## Rat INS-1E insulinoma cells over a 24-hour palmitate exposure

INS-1E is a rat insulinoma line that secretes insulin and is widely used as a model pancreatic β-cell. The cells were exposed to 0.4 mM palmitate bound to albumin in low-serum medium for up to 24 hours. Prolonged exposure to this saturated fatty acid models β-cell lipotoxicity, the fatty-acid-driven loss of β-cell function and survival seen in type 2 diabetes.

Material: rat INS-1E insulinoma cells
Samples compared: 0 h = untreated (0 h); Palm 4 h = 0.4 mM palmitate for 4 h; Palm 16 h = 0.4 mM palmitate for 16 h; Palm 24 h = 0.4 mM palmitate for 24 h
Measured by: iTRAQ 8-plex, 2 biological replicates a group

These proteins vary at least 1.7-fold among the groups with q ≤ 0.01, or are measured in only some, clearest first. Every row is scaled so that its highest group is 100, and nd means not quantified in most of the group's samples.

Gene	Name	0 h	Palm 4 h	Palm 16 h	Palm 24 h
Adipor2	Protein Adipor2	15	28	78	100
Tpm2	Tropomyosin beta chain	31	34	67	100
Hmgcr	3-hydroxy-3-methylglutaryl-coenzyme A reductase	100	48	43	40
Plat	Tissue-type plasminogen activator	43	39	61	100
Far1	Fatty acyl-CoA reductase 1	37	48	83	100
Cdca5	Protein Cdca5	100	87	56	46
LOC100359539	Protein LOC100359539	100	81	49	45
LOC100911204	Protein LOC100911204	92	100	58	45
Diras2	Protein Diras2	43	51	74	100
Cyp4v2	Cytochrome P450 4V2	100	67	52	46
Ech1	Delta(3,5)-Delta(2,4)-dienoyl-CoA isomerase, mitochondrial	48	55	72	100
Itpr3	Inositol 1,4,5-trisphosphate receptor type 3	100	51	65	74
Plk1	Serine/threonine-protein kinase PLK1	100	80	57	52
Pbk	PDZ binding kinase	100	88	65	53
Tpx2	Protein Tpx2	100	97	70	53
Itpr1	Inositol 1,4,5-trisphosphate receptor type 1	100	59	59	53
Hmgcs1	Hydroxymethylglutaryl-CoA synthase, cytoplasmic	100	88	64	55
Fstl4	Follistatin-like 4 (Predicted)	100	90	67	56
Sh2d5	Protein Sh2d5	100	86	65	55
Nusap1	Nucleolar and spindle associated protein 1 (Predicted), isoform CRA_a	100	84	71	56
Dlgap5	Dlgap5 protein	100	85	69	58
Kif20a	Kif20a protein	100	87	72	58

Mitotic and cell-cycle proteins such as Plk1, Tpx2, Kif20a, Nusap1, Dlgap5 and Pbk decline steadily over the time course, as do the cholesterol-synthesis enzymes Hmgcr and Hmgcs1. Both IP3 receptors fall by 4 hours; Itpr1 stays low, while Itpr3 partly recovers. Adipor2 and Tpm2 rise most by 24 hours, and Far1 and the fatty-acid oxidation enzyme Ech1 also rise. The baseline is taken at the start rather than as a vehicle control at each time, so changes tied to time in the low-serum, albumin-containing medium are not separated from the effect of palmitate.